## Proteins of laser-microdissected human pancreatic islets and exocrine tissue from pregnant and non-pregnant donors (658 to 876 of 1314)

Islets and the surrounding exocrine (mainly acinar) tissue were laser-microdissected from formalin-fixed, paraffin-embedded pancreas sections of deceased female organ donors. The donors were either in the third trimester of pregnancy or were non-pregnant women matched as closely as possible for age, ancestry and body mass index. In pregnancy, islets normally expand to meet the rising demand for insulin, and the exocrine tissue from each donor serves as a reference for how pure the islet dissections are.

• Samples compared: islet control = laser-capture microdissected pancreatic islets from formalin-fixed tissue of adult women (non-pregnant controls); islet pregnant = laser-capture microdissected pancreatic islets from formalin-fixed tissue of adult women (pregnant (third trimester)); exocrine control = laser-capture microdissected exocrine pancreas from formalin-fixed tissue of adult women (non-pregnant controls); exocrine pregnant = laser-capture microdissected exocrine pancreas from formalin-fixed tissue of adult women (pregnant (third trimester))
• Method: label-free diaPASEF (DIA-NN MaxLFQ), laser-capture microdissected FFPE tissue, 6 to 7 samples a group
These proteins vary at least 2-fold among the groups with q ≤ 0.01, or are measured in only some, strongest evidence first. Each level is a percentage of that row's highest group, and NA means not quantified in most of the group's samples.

Gene name	Protein name	islet control	islet pregnant	exocrine control	exocrine pregnant
RPL32	Large ribosomal subunit protein eL32	30	32	89	100
RPS11	Small ribosomal subunit protein uS17	37	35	91	100
RPL26	Large ribosomal subunit protein uL24	38	37	87	100
MTMR9	Myotubularin-related protein 9	100	96	47	48
RPL34	Large ribosomal subunit protein eL34	38	37	94	100
TTC38	Tetratricopeptide repeat protein 38	35	42	91	100
ABLIM1	Actin-binding LIM protein 1	94	100	45	44
CYFIP2	Cytoplasmic FMR1-interacting protein 2	92	100	38	39
MTCH2	Mitochondrial carrier homolog 2	100	94	43	45
QPCTL	Glutaminyl-peptide cyclotransferase-like protein	39	42	81	100
CDK5	Cyclin-dependent kinase 5	81	100	46	52
HACD3	Very-long-chain (3R)-3-hydroxyacyl-CoA dehydratase 3	100	89	46	50
EEF2	Elongation factor 2	43	36	96	100
TRIM25	E3 ubiquitin/ISG15 ligase TRIM25	46	42	91	100
ATP8B1	Phospholipid-transporting ATPase IC	33	38	94	100
CLMN	Calmin	46	40	100	99
RPL27A	Large ribosomal subunit protein uL15	39	37	87	100
CAPG	Macrophage-capping protein	38	36	96	100
SH2D4A	SH2 domain-containing protein 4A	21	NA	100	85
SERPINA10	Protein Z-dependent protease inhibitor	87	100	38	26
RAVER2	Ribonucleoprotein PTB-binding 2	87	100	40	36
PIN1	Peptidyl-prolyl cis-trans isomerase NIMA-interacting 1	93	100	40	38
HEXA	Beta-hexosaminidase subunit alpha	71	100	37	37
RPS18	Small ribosomal subunit protein uS13	40	39	96	100
LPCAT1	Lysophosphatidylcholine acyltransferase 1	90	100	39	38
C1GALT1C1	C1GALT1-specific chaperone 1	80	100	28	34
DUSP22	Dual specificity protein phosphatase 22	41	30	100	86
ADH1B	All-trans-retinol dehydrogenase [NAD(+)] ADH1B	52	38	100	74
BCKDK	Branched-chain alpha-ketoacid dehydrogenase kinase	44	41	98	100
RPL5	Large ribosomal subunit protein uL18	40	35	93	100
RNPEP	Aminopeptidase B	47	41	100	85
FAM107B	Protein FAM107B	41	40	100	77
GLG1	Golgi apparatus protein 1	97	100	44	44
SUGP2	SURP and G-patch domain-containing protein 2	99	100	45	50
NCLN	BOS complex subunit NCLN	37	34	88	100
RPL15	Large ribosomal subunit protein eL15	39	38	81	100
CD44	CD44 antigen	48	31	100	84
PTRH2	Peptidyl-tRNA hydrolase 2, mitochondrial	38	44	81	100
UBQLN2	Ubiquilin-2	100	99	44	47
UFM1	Ubiquitin-fold modifier 1	36	41	93	100
SERPINE2	Glia-derived nexin	67	100	31	26
SFXN1	Sideroflexin-1	100	92	44	48
ACYP1	Acylphosphatase-1	92	100	44	46
RPL11	Large ribosomal subunit protein uL5	43	38	100	94
PTBP2	Polypyrimidine tract-binding protein 2	82	100	43	39
HSPB1	Heat shock protein beta-1	53	37	98	100
RRAS2	Ras-related protein R-Ras2	50	45	100	89
RPL13	Large ribosomal subunit protein eL13	40	38	96	100
PHYHIPL	Phytanoyl-CoA hydroxylase-interacting protein-like	100	99	41	56
EIF5A	Eukaryotic translation initiation factor 5A-1	39	37	100	80
CHST14	Carbohydrate sulfotransferase 14	74	100	38	41
RPS24	Small ribosomal subunit protein eS24	32	35	93	100
LDLRAP1	Low density lipoprotein receptor adapter protein 1	100	95	42	47
NOL4	Nucleolar protein 4	98	100	41	33
CCDC9	Coiled-coil domain-containing protein 9	53	43	95	100
ATP6V1C1	V-type proton ATPase subunit C 1	100	93	48	50
MYO5C	Unconventional myosin-Vc	43	48	100	99
MFGE8	Lactadherin	51	38	84	100
MYO5A	Unconventional myosin-Va	88	100	45	46
RPL18A	Large ribosomal subunit protein eL20	38	38	92	100
HNMT	Histamine N-methyltransferase	45	39	100	88
TMCO1	Calcium load-activated calcium channel	40	40	99	100
ENPP4	Bis(5'-adenosyl)-triphosphatase ENPP4	99	100	44	46
NT5E	5'-nucleotidase	36	49	100	76
IFRD1	Interferon-related developmental regulator 1	35	27	100	83
NCKIPSD	NCK-interacting protein with SH3 domain	84	100	46	49
TBC1D30	TBC1 domain family member 30	34	32	88	100
HLA-DRA	HLA class II histocompatibility antigen, DR alpha chain	33	43	100	90
CD82	CD82 antigen	98	100	54	42
PFKP	ATP-dependent 6-phosphofructokinase, platelet type	100	98	42	46
DDT	D-dopachrome decarboxylase	31	30	74	100
SPRYD7	SPRY domain-containing protein 7	99	100	47	54
MYO1D	Unconventional myosin-Id	87	100	44	50
IGFBP7	Insulin-like growth factor-binding protein 7	100	89	33	33
ELN	Elastin	22	25	46	100
NCK2	Cytoplasmic protein NCK2	50	43	100	90
NHSL3	NHS-like protein 3	48	40	93	100
RRS1	Ribosome biogenesis regulatory protein homolog	46	39	97	100
CRIP2	Cysteine-rich protein 2	100	95	46	45
SPINT2	Kunitz-type protease inhibitor 2	84	100	44	42
TMED9	Transmembrane emp24 domain-containing protein 9	55	39	100	93
SRPRA	Signal recognition particle receptor subunit alpha	47	36	100	90
CYB5R2	NADH-cytochrome b5 reductase 2	33	45	100	99
SHANK2	SH3 and multiple ankyrin repeat domains protein 2	26	NA	90	100
PNPLA6	Patatin-like phospholipase domain-containing protein 6	95	100	44	44
TMEM51	Transmembrane protein 51	40	34	100	100
ITPR2	Inositol 1,4,5-trisphosphate-gated calcium channel ITPR2	48	45	100	100
ANXA9	Annexin A9	44	30	100	92
SEC24A	Protein transport protein Sec24A	48	40	100	88
ISCA1	Iron-sulfur cluster assembly 1 homolog, mitochondrial	100	81	38	38
MYDGF	Myeloid-derived growth factor	39	44	100	96
ANK3	Ankyrin-3	43	44	100	98
DDX18	ATP-dependent RNA helicase DDX18	53	44	100	92
EXOG	Nuclease EXOG, mitochondrial	88	100	34	40
ADGRG1	Adhesion G-protein coupled receptor G1	100	66	42	45
AMACR	Alpha-methylacyl-CoA racemase	100	81	37	35
BZW2	eIF5-mimic protein 1	45	39	100	95
TCEAL4	Transcription elongation factor A protein-like 4	100	92	52	46
SNTB2	Beta-2-syntrophin	51	45	95	100
PDLIM2	PDZ and LIM domain protein 2	74	100	34	34
MRGBP	MRG/MORF4L-binding protein	100	58	42	33
NOSTRIN	Nostrin	52	34	96	100
FGA	Fibrinogen alpha chain	26	30	100	76
CYP7B1	Cytochrome P450 7B1	39	39	93	100
MAP2K6	Dual specificity mitogen-activated protein kinase kinase 6	51	46	97	100
UBA5	Ubiquitin-like modifier-activating enzyme 5	37	35	100	84
TCN2	Transcobalamin-2	42	100	19	NA
NKIRAS1	NF-kappa-B inhibitor-interacting Ras-like protein 1	92	100	40	46
NIPSNAP3B	Protein NipSnap homolog 3B	100	87	43	55
SVIL	Supervillin	52	45	100	80
TESC	Calcineurin B homologous protein 3	53	42	97	100
TANGO2	Transport and Golgi organization protein 2 homolog	88	100	42	44
RAB9B	Ras-related protein Rab-9B	83	100	40	39
RPL24	Large ribosomal subunit protein eL24	42	38	96	100
ADD3	Gamma-adducin	49	47	100	89
BLVRB	Flavin reductase (NADPH)	44	50	100	91
DNAJC12	DnaJ homolog subfamily C member 12	100	78	48	39
MFN2	Mitofusin-2	76	100	42	43
CGN	Cingulin	45	43	100	94
OPA1	Dynamin-like GTPase OPA1, mitochondrial	93	100	48	52
NUDT16	U8 snoRNA-decapping enzyme	65	100	41	44
PPIC	Peptidyl-prolyl cis-trans isomerase C	31	31	100	94
NDRG2	Protein NDRG2	45	42	100	89
ALG9	Alpha-1,2-mannosyltransferase ALG9	47	42	100	95
COBLL1	Cordon-bleu protein-like 1	50	41	94	100
LMF1	Lipase maturation factor 1	37	52	97	100
PPP1R21	Protein phosphatase 1 regulatory subunit 21	89	100	52	48
STEAP3	Metalloreductase STEAP3	38	27	84	100
PDIA6	Protein disulfide-isomerase A6	41	37	97	100
IDE	Insulin-degrading enzyme	41	36	100	93
TMCO3	Transmembrane and coiled-coil domain-containing protein 3	97	100	31	36
SCAP	Sterol regulatory element-binding protein cleavage-activating protein	100	90	39	42
SEL1L	Protein sel-1 homolog 1	40	41	76	100
TAX1BP3	Tax1-binding protein 3	44	39	100	98
IL18	Interleukin-18	26	28	100	92
TLE5	TLE family member 5	96	100	46	42
RPS17	Small ribosomal subunit protein eS17	45	41	90	100
SLC7A5	Large neutral amino acids transporter small subunit 1	97	100	38	45
KCNJ5	G protein-activated inward rectifier potassium channel 4	35	NA	100	82
SLC43A3	Equilibrative nucleobase transporter 1	54	35	100	77
NPM2	Nucleoplasmin-2	74	100	34	41
ALCAM	CD166 antigen	100	93	38	36
SUCLG2	Succinate--CoA ligase [GDP-forming] subunit beta, mitochondrial	45	43	100	87
GNAI2	Guanine nucleotide-binding protein G(i) subunit alpha-2	97	100	50	44
MBP	Myelin basic protein	97	100	35	38
JCAD	Junctional cadherin 5-associated protein	46	33	100	98
GLUL	Glutamine synthetase	44	40	100	80
ARSD	Arylsulfatase D	38	29	81	100
DNAJB11	DnaJ homolog subfamily B member 11	49	40	100	89
ARF6	ADP-ribosylation factor 6	50	45	100	83
PRDX6	Peroxiredoxin-6	45	44	100	92
XYLB	Xylulose kinase	36	43	87	100
UGDH	UDP-glucose 6-dehydrogenase	45	36	95	100
RTL8C	Retrotransposon Gag-like protein 8C	98	100	45	52
CES1	Liver carboxylesterase 1	26	26	100	96
ACOT9	Acyl-coenzyme A thioesterase 9, mitochondrial	52	47	100	95
APOH	Beta-2-glycoprotein 1	38	100	20	22
DSG2	Desmoglein-2	46	45	100	93
GLS	Glutaminase kidney isoform, mitochondrial	100	86	52	44
LPCAT2	Lysophosphatidylcholine acyltransferase 2	40	38	94	100
EIF2S2	Eukaryotic translation initiation factor 2 subunit 2	48	42	100	87
RPL36	Large ribosomal subunit protein eL36	34	34	88	100
G6PC2	Glucose-6-phosphatase 2	100	94	25	NA
ALDH3A2	Aldehyde dehydrogenase family 3 member A2	52	45	100	98
PDX1	Pancreas/duodenum homeobox protein 1	100	93	46	43
NEDD4L	E3 ubiquitin-protein ligase NEDD4-like	54	41	100	80
PGM2L1	Glucose 1,6-bisphosphate synthase	35	36	100	79
ESRP2	Epithelial splicing regulatory protein 2	41	45	86	100
MACROD1	ADP-ribose glycohydrolase MACROD1	44	40	81	100
CMA1	Chymase	29	21	100	62
CPQ	Carboxypeptidase Q	100	86	31	34
FBL	rRNA 2'-O-methyltransferase fibrillarin	44	53	82	100
LIMCH1	LIM and calponin homology domains-containing protein 1	96	100	53	50
CTNNA2	Catenin alpha-2	44	52	100	94
ADD1	Alpha-adducin	49	49	100	96
SND1	Staphylococcal nuclease domain-containing protein 1	47	41	100	96
PNPLA8	Calcium-independent phospholipase A2-gamma	100	93	49	50
SP100	Nuclear autoantigen Sp-100	42	39	100	82
DHRS7B	Dehydrogenase/reductase SDR family member 7B	42	46	99	100
KIFAP3	Kinesin-associated protein 3	100	93	48	56
NOB1	RNA-binding protein NOB1	45	45	100	96
MGAT2	Alpha-1,6-mannosyl-glycoprotein 2-beta-N-acetylglucosaminyltransferase	48	41	88	100
HDDC3	Guanosine-3',5'-bis(diphosphate) 3'-pyrophosphohydrolase MESH1	38	52	100	95
TLR3	Toll-like receptor 3	44	42	98	100
KCTD12	BTB/POZ domain-containing protein KCTD12	100	85	44	29
EIF3J	Eukaryotic translation initiation factor 3 subunit J	45	43	100	87
ALG6	Dolichyl pyrophosphate Man9GlcNAc2 alpha-1,3-glucosyltransferase	42	49	89	100
SNCA	Alpha-synuclein	87	100	53	26
LDHD	Probable D-lactate dehydrogenase, mitochondrial	40	43	91	100
PPDPF	Pancreatic progenitor cell differentiation and proliferation factor	95	100	29	52
ZKSCAN1	Zinc finger protein with KRAB and SCAN domains 1	85	100	47	55
GSTA1	Glutathione S-transferase A1	25	NA	84	100
STMN1	Stathmin	85	100	36	43
C9orf72	Guanine nucleotide exchange factor C9orf72	100	96	50	44
MICALL1	MICAL-like protein 1	42	49	100	82
EEF1A1P5	Putative elongation factor 1-alpha-like 3	49	44	99	100
HOGA1	4-hydroxy-2-oxoglutarate aldolase, mitochondrial	41	34	100	100
MCM4	DNA replication licensing factor MCM4	31	42	74	100
TXNDC12	Thioredoxin domain-containing protein 12	42	58	100	94
MTCH1	Mitochondrial carrier homolog 1	91	100	47	48
LBR	Delta(14)-sterol reductase LBR	47	41	90	100
LAMC1	Laminin subunit gamma-1	59	49	100	85
MECP2	Methyl-CpG-binding protein 2	100	93	55	49
SNX27	Sorting nexin-27	94	100	50	48
NAA16	N-alpha-acetyltransferase 16, NatA auxiliary subunit	46	44	100	99
GFPT1	Glutamine--fructose-6-phosphate aminotransferase [isomerizing] 1	39	37	77	100
KIF13A	Kinesin-like protein KIF13A	93	100	49	47
SERPINB6	Serpin B6	43	48	100	80
APOB	Apolipoprotein B-100	25	35	44	100
LDHA	L-lactate dehydrogenase A chain	38	38	100	96
C8orf33	UPF0488 protein C8orf33	42	55	96	100
EIF2S1	Eukaryotic translation initiation factor 2 subunit 1	43	44	100	88
FUCA2	Plasma alpha-L-fucosidase	64	100	40	45
PHC2	Polyhomeotic-like protein 2	94	100	54	48
TUBA8	Tubulin alpha-8 chain	61	100	38	37
UBQLN4	Ubiquilin-4	45	41	100	95
AKAP7	A-kinase anchor protein 7 isoforms alpha and beta	43	31	95	100
SNX33	Sorting nexin-33	49	45	92	100
NFIC	Nuclear factor 1 C-type	51	45	100	98